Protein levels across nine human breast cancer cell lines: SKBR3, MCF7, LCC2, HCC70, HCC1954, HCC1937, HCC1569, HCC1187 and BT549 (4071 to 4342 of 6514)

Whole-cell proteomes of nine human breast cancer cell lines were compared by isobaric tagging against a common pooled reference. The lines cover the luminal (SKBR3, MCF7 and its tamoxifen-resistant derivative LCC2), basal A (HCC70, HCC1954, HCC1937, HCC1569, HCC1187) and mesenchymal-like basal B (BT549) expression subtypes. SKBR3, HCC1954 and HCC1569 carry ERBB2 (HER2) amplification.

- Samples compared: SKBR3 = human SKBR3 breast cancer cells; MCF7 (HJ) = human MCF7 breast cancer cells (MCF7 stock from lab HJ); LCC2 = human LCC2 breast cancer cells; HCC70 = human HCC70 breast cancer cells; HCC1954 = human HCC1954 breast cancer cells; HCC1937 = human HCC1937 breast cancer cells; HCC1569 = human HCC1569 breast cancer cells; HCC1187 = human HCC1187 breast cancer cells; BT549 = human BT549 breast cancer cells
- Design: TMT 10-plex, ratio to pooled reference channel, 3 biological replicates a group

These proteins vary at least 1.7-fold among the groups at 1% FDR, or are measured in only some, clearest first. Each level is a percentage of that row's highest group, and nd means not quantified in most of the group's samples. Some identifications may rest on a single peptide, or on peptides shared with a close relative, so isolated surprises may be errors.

gene	protein	SKBR3	MCF7 (HJ)	LCC2	HCC70	HCC1954	HCC1937	HCC1569	HCC1187	BT549
DDX24	ATP-dependent RNA helicase DDX24	65	60	66	67	63	74	52	100	97
PBLD	Phenazine biosynthesis-like domain-containing protein	40	81	53	100	40	57	72	63	62
NPM1	Nucleophosmin	80	85	89	51	80	100	68	67	89
AGK	Acylglycerol kinase, mitochondrial	84	67	55	69	65	50	100	62	87
PDSS2	All trans-polyprenyl-diphosphate synthase PDSS2	74	100	84	56	73	78	56	53	54
GBA2	Non-lysosomal glucosylceramidase	100	58	53	71	50	60	99	63	59
RGS19	Regulator of G-protein signaling 19	43	100	54	62	51	79	70	62	95
FAM219A	Protein FAM219A	48	50	46	48	42	37	34	36	100
EP300	Histone acetyltransferase p300	74	65	49	72	66	62	100	68	56
RAB29	Ras-related protein Rab-7L1	93	56	52	50	63	51	76	76	100
NPEPPS	Puromycin-sensitive aminopeptidase	54	79	100	68	71	69	52	67	54
IGSF9	Protein turtle homolog A	32	53	100	56	41	42	38	41	40
EIF4G3	Eukaryotic translation initiation factor 4 gamma 3	73	80	68	100	66	63	51	70	90
SNX16	Sorting nexin-16	39	69	51	70	72	61	61	58	100
SLC7A6OS	Probable RNA polymerase II nuclear localization protein SLC7A6OS	45	76	85	74	85	100	63	58	84
NAB2	NGFI-A-binding protein 2	59	94	100	51	51	56	70	72	79
DPCD	Protein DPCD	49	75	71	74	63	65	59	76	100
CNKSR3	Connector enhancer of kinase suppressor of ras 3	36	37	31	43	42	31	53	48	100
TSNAX	Translin-associated protein X	55	59	67	55	59	69	100	59	51
PRSS8	Prostasin	75	57	50	100	47	46	38	77	28
BRD1	Bromodomain-containing protein 1	63	59	57	61	48	52	100	66	51
PUS3	tRNA pseudouridine(38/39) synthase	78	42	47	66	44	74	82	100	82
PLXNB1	Plexin-B1	100	53	59	59	60	65	83	70	51
GTF2E2	Transcription initiation factor IIE subunit beta	54	76	93	57	73	63	96	82	100
SNF8	Vacuolar-sorting protein SNF8	77	100	79	74	58	48	59	70	65
SHQ1	Protein SHQ1 homolog	53	55	73	45	85	59	59	67	100
TRIAP1	TP53-regulated inhibitor of apoptosis 1	64	82	100	40	61	58	45	51	61
SEC11A	Signal peptidase complex catalytic subunit SEC11A	56	73	78	70	80	51	100	73	78
DPH3	Diphthamide biosynthesis protein 3	41	71	74	84	54	49	49	64	100
HMGCR	3-hydroxy-3-methylglutaryl-coenzyme A reductase	50	76	53	91	65	60	100	81	84
RPP25	Ribonuclease P protein subunit p25	52	60	73	100	50	55	90	46	68
SUGP2	SURP and G-patch domain-containing protein 2	87	87	71	54	54	60	87	100	88
GNAQ	Guanine nucleotide-binding protein G(q) subunit alpha	78	70	43	100	74	66	58	68	70
ARFGAP2	ADP-ribosylation factor GTPase-activating protein 2	90	100	82	69	69	72	67	86	51
METTL2B	tRNA N(3)-cytidine methyltransferase METTL2B	100	90	79	37	68	44	55	42	50
PSD4	PH and SEC7 domain-containing protein 4	95	80	70	100	87	65	81	57	42
CYP51A1	Lanosterol 14-alpha demethylase	83	61	67	96	53	54	86	100	63
PGK1	Phosphoglycerate kinase 1	88	74	76	85	82	50	100	78	70
CHKB	Choline/ethanolamine kinase	100	53	56	41	38	46	49	54	39
EIF2AK2	Interferon-induced, double-stranded RNA-activated protein kinase	53	59	93	75	82	92	63	100	77
COL4A2	Collagen alpha-2(IV) chain	41	24	30	29	37	66	40	32	100
FDXR	NADPH:adrenodoxin oxidoreductase, mitochondrial	100	91	96	61	68	72	50	44	46
CDKN1A	Cyclin-dependent kinase inhibitor 1	39	100	74	48	51	82	41	70	50
FAM120B	Constitutive coactivator of peroxisome proliferator-activated receptor gamma	68	94	100	53	47	51	53	55	65
EFS	Embryonal Fyn-associated substrate	38	35	100	48	45	44	51	78	40
GALK2	N-acetylgalactosamine kinase	100	61	83	77	78	67	65	51	62
ARFRP1	ADP-ribosylation factor-related protein 1	100	84	46	76	86	75	58	50	79
PCYOX1L	Prenylcysteine oxidase 1-like	39	100	64	70	37	57	62	77	44
USO1	General vesicular transport factor p115	100	51	60	58	78	59	73	69	73
B3GALT6	Beta-1,3-galactosyltransferase 6	48	57	44	72	52	50	43	81	100
ATP9B	Probable phospholipid-transporting ATPase IIB	79	94	77	60	52	53	91	100	38
QRSL1	Glutamyl-tRNA(Gln) amidotransferase subunit A, mitochondrial	87	58	65	55	63	100	55	52	65
CERCAM	Inactive glycosyltransferase 25 family member 3	45	61	45	47	53	60	100	55	48
TEX2	Testis-expressed protein 2	100	83	75	74	88	75	52	73	56
RAPH1	Ras-associated and pleckstrin homology domains-containing protein 1	88	74	74	86	76	100	52	57	91
PCDHGC3	Protocadherin gamma-C3	30	40	35	45	35	41	54	33	100
DTD2	D-aminoacyl-tRNA deacylase 2	54	100	90	35	48	41	33	38	33
OBSL1	Obscurin-like protein 1	99	50	94	56	100	71	80	64	74
TJP3	Tight junction protein ZO-3	78	100	76	95	84	96	54	53	48
LRRC20	Leucine-rich repeat-containing protein 20	46	100	59	96	54	70	99	87	74
GINS4	DNA replication complex GINS protein SLD5	47	68	72	45	100	78	81	61	64
FAM210A	Protein FAM210A	90	48	76	54	90	80	80	85	100
NCS1	Neuronal calcium sensor 1	47	75	53	69	64	49	79	78	100
NDC80	Kinetochore protein NDC80 homolog	50	59	74	77	83	95	79	95	100
STAMBP	STAM-binding protein	71	100	89	78	75	88	74	59	52
UBE3A	Ubiquitin-protein ligase E3A	100	70	69	75	85	71	51	75	56
HIRIP3	HIRA-interacting protein 3	48	100	78	64	48	68	63	47	51
DUSP16	Dual specificity protein phosphatase 16	49	40	55	42	38	62	44	100	45
MRPS28	Small ribosomal subunit protein bS1m	100	57	64	47	59	53	49	48	55
GEN1	Flap endonuclease GEN homolog 1	52	65	100	62	75	56	47	48	42
MAP9	Microtubule-associated protein 9	62	56	100	44	82	50	56	54	62
B4GALT3	Beta-1,4-galactosyltransferase 3	62	37	57	63	72	55	70	100	59
USP28	Ubiquitin carboxyl-terminal hydrolase 28	66	55	58	93	80	98	97	97	100
BRCA2	Breast cancer type 2 susceptibility protein	52	67	84	66	71	100	55	69	62
MAPRE1	Microtubule-associated protein RP/EB family member 1	61	65	83	65	87	83	100	53	97
COLGALT2	Procollagen galactosyltransferase 2	52	49	42	77	67	79	99	73	100
SRPK2	SRSF protein kinase 2	99	84	78	68	62	53	78	100	60
PLEKHB2	Pleckstrin homology domain-containing family B member 2	49	39	41	33	62	49	50	37	100
NDUFS4	NADH dehydrogenase [ubiquinone] iron-sulfur protein 4, mitochondrial	100	58	74	52	54	43	56	57	52
NECTIN1	Nectin-1	84	54	88	100	60	83	76	87	40
PNPLA8	Calcium-independent phospholipase A2-gamma	100	83	57	89	68	45	85	73	67
FMR1	Fragile X messenger ribonucleoprotein 1	52	77	66	84	68	59	68	82	100
TEX30	Testis-expressed protein 30	68	55	66	70	52	74	74	100	92
MOCS2	molybdenum cofactor synthesis 2	59	53	100	53	40	77	52	45	52
MYORG	Myogenesis-regulating glycosidase	97	62	97	70	60	58	100	40	50
MMAA	Methylmalonic aciduria type A protein, mitochondrial	100	54	72	62	44	46	66	61	53
GIT1	ARF GTPase-activating protein GIT1	100	65	60	57	58	51	58	75	54
CHLSN	Protein cholesin	51	83	63	75	100	78	69	76	82
NDUFAF4	NADH dehydrogenase [ubiquinone] 1 alpha subcomplex assembly factor 4	100	61	94	48	75	77	69	73	93
NUFIP2	FMR1-interacting protein NUFIP2	99	57	67	55	100	83	61	57	57
TANK	TRAF family member-associated NF-kappa-B activator	48	59	59	62	60	54	100	54	52
FKBP2	Peptidyl-prolyl cis-trans isomerase FKBP2	85	63	51	70	57	95	76	68	100
TMEM237	Transmembrane protein 237	43	50	60	44	49	68	50	62	100
OSBPL2	Oxysterol-binding protein-related protein 2	87	100	51	55	68	66	72	53	52
CAPN13	Calpain-13	100	78	40	46	55	48	38	40	46
BPNT2	Golgi-resident adenosine 3',5'-bisphosphate 3'-phosphatase	75	52	56	57	66	65	78	70	100
VCPIP1	Deubiquitinating protein VCPIP1	59	53	57	52	64	69	72	62	100
C15orf39	Uncharacterized protein C15orf39	72	50	59	79	100	74	73	59	50
SUPV3L1	ATP-dependent RNA helicase SUPV3L1, mitochondrial	85	55	72	58	55	54	81	81	100
SESTD1	SEC14 domain and spectrin repeat-containing protein 1	48	69	46	79	65	58	100	89	64
UTS2	Urotensin-2	52	52	40	61	54	69	78	70	100
SIX4	Homeobox protein SIX4	48	93	67	64	65	66	77	100	65
CERT1	Ceramide transfer protein	92	100	78	72	88	66	69	52	78
PRDX3	Thioredoxin-dependent peroxide reductase, mitochondrial	100	61	66	64	61	56	84	52	66
SECISBP2	Selenocysteine insertion sequence-binding protein 2	69	100	91	79	78	64	61	82	51
NTN4	Netrin-4	46	33	33	74	100	77	39	47	92
BRWD3	Bromodomain and WD repeat-containing protein 3	84	31	60	100	73	59	50	88	44
DESI1	Desumoylating isopeptidase 1	100	41	67	64	68	74	72	67	60
MFN1	Mitofusin-1	64	60	58	67	52	83	100	84	60
POLR1B	DNA-directed RNA polymerase I subunit RPA2	100	53	74	51	83	76	73	65	73
PGM3	Phosphoacetylglucosamine mutase	79	81	68	57	70	70	52	56	100
PCSK9	Proprotein convertase subtilisin/kexin type 9	30	28	29	100	33	42	33	51	36
PSMF1	Proteasome inhibitor PI31 subunit	73	59	56	59	58	100	78	61	52
PPA2	Inorganic pyrophosphatase 2, mitochondrial	100	74	74	73	52	64	65	60	52
PUDP	Pseudouridine-5'-phosphatase	65	99	59	72	100	66	55	37	59
NSD1	Histone-lysine N-methyltransferase, H3 lysine-36 specific	74	85	100	55	98	71	54	58	55
HAGHL	Hydroxyacylglutathione hydrolase-like protein	90	73	100	48	44	47	87	45	42
VPS13D	Intermembrane lipid transfer protein VPS13D	100	62	68	74	53	52	65	54	68
PRKCH	Protein kinase C eta type	87	91	100	80	83	39	31	22	34
NUSAP1	Nucleolar and spindle-associated protein 1	51	61	71	73	100	76	51	60	54
RTN1	Reticulon-1	62	50	47	74	51	64	42	100	60
ALS2CL	ALS2 C-terminal-like protein	51	30	27	42	53	100	37	36	30
PMPCB	Mitochondrial-processing peptidase subunit beta	100	91	95	80	80	52	93	76	89
UQCC6	Ubiquinol-cytochrome c reductase complex assembly factor 6	73	96	100	50	69	50	54	43	47
TOP3A	DNA topoisomerase 3-alpha	63	56	63	53	52	68	60	66	100
GEMIN2	Gem-associated protein 2	54	86	100	88	73	98	53	76	77
ABCB7	Iron-sulfur clusters transporter ABCB7, mitochondrial	100	54	55	73	64	58	77	99	65
BAZ2A	Bromodomain adjacent to zinc finger domain protein 2A	84	60	59	61	52	61	100	59	63
ZBED1	E3 SUMO-protein ligase ZBED1	98	61	64	47	65	63	100	67	73
RABGGTB	Geranylgeranyl transferase type-2 subunit beta	100	53	70	71	93	59	55	86	63
PDCD2	Programmed cell death protein 2	84	73	100	54	73	51	52	56	58
FLCN	Folliculin	48	76	76	47	68	58	43	71	100
ANKS1A	Ankyrin repeat and SAM domain-containing protein 1A	53	59	71	64	56	67	60	100	48
DDT	D-dopachrome decarboxylase	100	35	43	44	41	34	54	27	25
FLII	Protein flightless-1 homolog	100	92	80	95	99	74	54	61	72
CTDP1	RNA polymerase II subunit A C-terminal domain phosphatase	71	74	87	73	76	50	86	88	100
TRIM26	Tripartite motif-containing protein 26	53	60	70	56	71	74	50	100	62
IRX3	Iroquois-class homeodomain protein IRX-3	96	32	82	68	39	46	44	100	37
DDX59	Probable ATP-dependent RNA helicase DDX59	100	83	94	86	80	55	99	58	59
TMEM141	Transmembrane protein 141	100	79	70	47	54	61	55	46	44
HECTD1	E3 ubiquitin-protein ligase HECTD1	72	64	87	58	100	93	54	73	90
ATP6V1G1	V-type proton ATPase subunit G 1	100	66	63	53	56	60	51	60	78
ARMC9	LisH domain-containing protein ARMC9	84	100	58	49	46	49	62	40	85
PUS7L	Pseudouridylate synthase PUS7L	100	61	90	50	95	68	73	51	67
CCL5	C-C motif chemokine 5	32	30	31	63	40	73	50	39	100
AP3S2	AP-3 complex subunit sigma-2	100	60	50	38	53	58	49	43	36
SH3BP5	SH3 domain-binding protein 5	59	100	97	80	63	55	63	94	42
CA5B	Carbonic anhydrase 5B, mitochondrial	37	100	54	44	39	41	52	31	39
OSBPL1A	Oxysterol-binding protein-related protein 1	84	47	55	76	57	77	86	100	66
HPF1	Histone PARylation factor 1	48	70	77	58	100	70	86	86	63
SYBU	Syntabulin	100	66	77	91	51	65	29	68	44
NOMO1	BOS complex subunit NOMO1	56	46	39	37	50	59	100	44	57
SKA2	Spindle and kinetochore-associated protein 2	45	68	69	60	100	52	50	98	97
ZNF503	Zinc finger protein 503	32	30	56	44	51	43	49	66	100
HADH	Hydroxyacyl-coenzyme A dehydrogenase, mitochondrial	100	58	71	65	59	61	71	88	53
PDRG1	p53 and DNA damage-regulated protein 1	67	58	88	57	75	50	100	79	57
HAUS3	HAUS augmin-like complex subunit 3	50	64	75	65	76	47	60	100	58
ZNF318	Zinc finger protein 318	61	71	87	52	65	85	100	65	70
ADISSP	Adipose-secreted signaling protein	83	70	74	51	71	67	100	68	62
CDK4	Cyclin-dependent kinase 4	54	69	74	62	54	65	86	92	100
C1orf50	Uncharacterized protein C1orf50	53	66	50	62	53	58	53	100	65
TXNDC5	Thioredoxin domain-containing protein 5	69	65	54	59	70	70	100	67	100
CSGALNACT1	Chondroitin sulfate N-acetylgalactosaminyltransferase 1	38	22	26	38	72	42	33	41	100
ATF6B	Cyclic AMP-dependent transcription factor ATF-6 beta	37	53	50	68	52	84	59	100	80
ALG6	Dolichyl pyrophosphate Man9GlcNAc2 alpha-1,3-glucosyltransferase	86	69	63	100	55	53	50	100	83
RAP2B	Ras-related protein Rap-2b	49	80	69	80	100	87	67	52	68
SGMS2	Phosphatidylcholine:ceramide cholinephosphotransferase 2	100	42	34	74	89	61	35	75	84
MRM2	rRNA methyltransferase 2, mitochondrial	100	47	54	48	54	47	65	52	54
GTF3C1	General transcription factor 3C polypeptide 1	53	100	80	79	77	65	90	77	60
CTNND1	Catenin delta-1	65	54	54	81	100	89	64	90	64
SMCR8	Guanine nucleotide exchange protein SMCR8	96	59	72	74	48	68	65	70	100
IFRD1	Interferon-related developmental regulator 1	49	42	48	91	82	78	100	81	96
SESN2	Sestrin-2	61	72	61	92	60	65	86	50	100
MTIF3	Translation initiation factor IF-3, mitochondrial	100	81	88	72	56	57	46	86	90
RAB8B	Ras-related protein Rab-8B	48	84	91	88	81	68	84	53	100
STK40	Serine/threonine-protein kinase 40	55	43	45	81	41	52	49	100	44
URGCP	Up-regulator of cell proliferation	100	58	56	80	92	71	54	72	85
ATPSCKMT	ATP synthase subunit C lysine N-methyltransferase	100	71	39	43	87	41	65	50	57
OARD1	ADP-ribose glycohydrolase OARD1	53	100	90	55	58	52	71	53	45
TMEM106B	Transmembrane protein 106B	51	55	55	100	67	55	76	56	99
ARHGEF11	Rho guanine nucleotide exchange factor 11	66	57	54	52	61	63	100	72	57
NUCKS1	Nuclear ubiquitous casein and cyclin-dependent kinase substrate 1	59	100	76	62	59	49	55	63	61
TEAD3	Transcriptional enhancer factor TEF-5	72	76	79	85	71	70	100	94	43
INPP4A	Inositol polyphosphate-4-phosphatase type I A	68	68	67	60	88	53	100	59	55
SNX18	Sorting nexin-18	100	48	52	77	89	67	55	79	65
ZNF687	Zinc finger protein 687	73	92	90	89	55	51	66	100	54
ATF1	Cyclic AMP-dependent transcription factor ATF-1	38	92	100	57	53	63	61	40	58
VPS41	Vacuolar protein sorting-associated protein 41 homolog	100	53	62	79	60	60	56	81	56
TBC1D25	TBC1 domain family, member 25	65	48	51	43	59	47	51	41	100
SEC14L2	SEC14-like protein 2	52	44	41	79	95	96	78	100	71
KARS1	Lysine--tRNA ligase	54	87	84	87	100	97	64	64	64
HAUS1	HAUS augmin-like complex subunit 1	52	70	85	64	78	50	61	100	73
OSBP	Oxysterol-binding protein 1	99	56	55	61	79	86	79	100	67
ACAD10	Acyl-CoA dehydrogenase family member 10	76	90	84	100	48	76	100	51	64
MTCL2	Microtubule cross-linking factor 2	80	56	85	61	51	60	100	65	64
NUDT8	Mitochondrial coenzyme A diphosphatase NUDT8	63	100	82	88	59	41	83	57	37
WNK1	Serine/threonine-protein kinase WNK1	100	61	69	60	64	85	53	84	58
NCSTN	Nicastrin	56	50	61	68	64	57	61	74	100
CRISPLD1	Cysteine-rich secretory protein LCCL domain-containing 1	25	25	47	28	27	32	100	41	40
CCS	Copper chaperone for superoxide dismutase	62	84	75	57	57	67	100	49	53
DHRS13	Dehydrogenase/reductase SDR family member 13	100	78	64	56	49	73	49	47	45
GNPDA1	Glucosamine-6-phosphate deaminase 1	80	58	63	54	61	95	82	64	100
PRMT5	Protein arginine N-methyltransferase 5	88	74	84	73	85	100	62	52	80
STX17	Syntaxin-17	74	100	72	64	75	76	48	83	54
SPIN4	spindlin family, member 4	32	40	58	100	44	52	29	43	27
HELZ	Probable helicase with zinc finger domain	100	98	88	56	83	59	72	61	50
EARS2	Nondiscriminating glutamyl-tRNA synthetase EARS2, mitochondrial	73	95	100	61	63	78	64	53	75
WDHD1	WD repeat and HMG-box DNA-binding protein 1	54	93	100	99	79	85	64	67	68
NOP2	28S rRNA (cytosine(4447)-C(5))-methyltransferase	78	69	59	53	100	98	71	86	76
SLAIN2	SLAIN motif-containing protein 2	53	59	50	59	100	67	62	70	100
CHD9	Chromodomain-helicase-DNA-binding protein 9	70	58	72	96	83	100	75	52	63
BCKDHB	2-oxoisovalerate dehydrogenase subunit beta, mitochondrial	100	74	66	57	62	90	61	50	66
SNX17	Sorting nexin-17	62	69	82	56	64	63	100	51	94
P4HTM	Transmembrane prolyl 4-hydroxylase	77	100	95	95	43	81	58	80	76
SF3B4	Splicing factor 3B subunit 4	51	73	62	78	68	61	60	100	64
DNAJA2	DnaJ homolog subfamily A member 2	72	52	64	63	75	100	53	62	63
SEC62	Translocation protein SEC62	100	55	63	70	67	74	75	52	58
AAR2	Protein AAR2 homolog	100	66	76	49	62	65	73	63	80
MTM1	myotubularin 1	93	78	71	100	99	52	89	47	96
HSF1	Heat shock factor protein 1	56	59	52	60	54	83	100	70	56
FAM76B	Protein FAM76B	56	58	60	54	67	50	84	100	53
ELP2	Elongator complex protein 2	50	100	74	50	50	44	60	63	72
JOSD2	Josephin-2	59	100	73	37	57	39	56	28	65
EIF4EBP1	Eukaryotic translation initiation factor 4E-binding protein 1	49	49	52	47	50	55	77	50	100
TFAP4	Transcription factor AP-4	57	54	100	62	56	51	75	74	41
GNL3L	Guanine nucleotide-binding protein-like 3-like protein	69	66	72	52	75	86	73	83	100
SLC25A10	Mitochondrial dicarboxylate carrier	100	56	56	49	41	38	43	49	35
TMEM128	Transmembrane protein 128	46	69	100	48	57	30	54	58	48
TOLLIP	Toll-interacting protein	100	68	57	50	52	61	58	62	71
TRIM14	Tripartite motif-containing protein 14	73	43	51	58	61	100	51	32	74
TMOD3	Tropomodulin-3	69	91	79	86	100	93	54	65	59
KIF1B	Kinesin-like protein KIF1B	70	61	50	90	86	67	71	88	100
SGPL1	Sphingosine-1-phosphate lyase 1	81	84	66	74	57	53	60	100	79
RHOT1	Mitochondrial Rho GTPase 1	81	62	73	89	100	72	100	96	48
FLRT2	Leucine-rich repeat transmembrane protein FLRT2	44	38	35	42	41	39	42	69	100
JRKL	Jerky protein homolog-like	60	54	53	91	100	73	91	45	46
GTF3A	Transcription factor IIIA	46	73	100	44	60	44	56	60	70
PODXL2	Podocalyxin-like protein 2	67	55	64	50	46	46	69	100	91
RXRB	Retinoic acid receptor RXR-beta	52	51	58	60	64	60	62	100	49
ZDHHC13	Palmitoyltransferase ZDHHC13	76	71	65	70	72	49	53	100	55
DUT	Deoxyuridine 5'-triphosphate nucleotidohydrolase, mitochondrial	54	62	97	83	100	90	84	77	59
CXorf38	Uncharacterized protein CXorf38	53	88	71	54	90	78	100	47	74
CBFA2T2	Protein CBFA2T2	39	47	58	46	42	48	100	66	45
C6orf89	Bombesin receptor-activated protein C6orf89	58	92	100	59	60	53	86	50	75
NAT10	RNA cytidine acetyltransferase	99	81	100	53	91	80	97	76	69
ZC3H18	Zinc finger CCCH domain-containing protein 18	53	78	69	81	100	85	68	64	59
THBD	Thrombomodulin	42	72	100	53	30	34	29	41	47
NDUFB5	NADH dehydrogenase [ubiquinone] 1 beta subcomplex subunit 5, mitochondrial	100	58	62	54	49	50	55	50	50
RIOK1	Serine/threonine-protein kinase RIO1	53	49	54	57	68	83	58	100	71
TMEM39A	Transmembrane protein 39A	42	56	55	67	54	75	100	56	63
SPC24	Kinetochore protein Spc24	49	100	82	87	82	76	75	66	74
ARHGAP10	Rho GTPase-activating protein 10	100	76	76	63	65	83	72	52	65
SNX24	Sorting nexin-24	51	100	46	54	61	59	46	45	46
NTAQ1	Protein N-terminal glutamine amidohydrolase	100	77	76	65	85	68	53	43	59
PIP4P1	Type 1 phosphatidylinositol 4,5-bisphosphate 4-phosphatase	56	89	72	74	63	62	43	51	100
LTN1	E3 ubiquitin-protein ligase listerin	83	88	88	65	100	64	49	73	72
DEPDC1B	DEP domain-containing protein 1B	49	46	53	53	87	76	60	59	100
GMIP	GEM-interacting protein	58	72	56	100	60	68	51	67	54
LRRC4B	Leucine-rich repeat-containing protein 4B	42	29	33	30	28	26	100	27	30
KCTD13	BTB/POZ domain-containing adapter for CUL3-mediated RhoA degradation protein 1	43	85	59	68	43	50	42	100	58
MARK3	MAP/microtubule affinity-regulating kinase 3	55	98	100	75	73	82	46	88	64
GMPR2	GMP reductase 2	90	93	100	94	67	81	50	61	63
NSUN2	RNA cytosine C(5)-methyltransferase NSUN2	70	55	54	88	79	100	65	63	63
ANKFY1	Rabankyrin-5	79	70	72	49	67	76	61	72	100
ERP29	Endoplasmic reticulum resident protein 29	55	77	58	100	57	61	74	56	89
CUL5	Cullin-5	79	53	54	56	61	59	65	100	69
PARD3B	Partitioning defective 3 homolog B	100	77	67	36	67	54	44	67	64
ANXA4	Annexin A4	89	92	78	100	74	70	72	54	58
MYBL1	Myb-related protein A	35	50	50	45	46	48	68	45	100
IPPK	Inositol-pentakisphosphate 2-kinase	100	49	68	48	73	67	48	49	55
SAP30	Histone deacetylase complex subunit SAP30	55	92	76	78	63	51	100	78	62
ATP13A2	Polyamine-transporting ATPase 13A2	73	56	48	100	57	57	59	55	53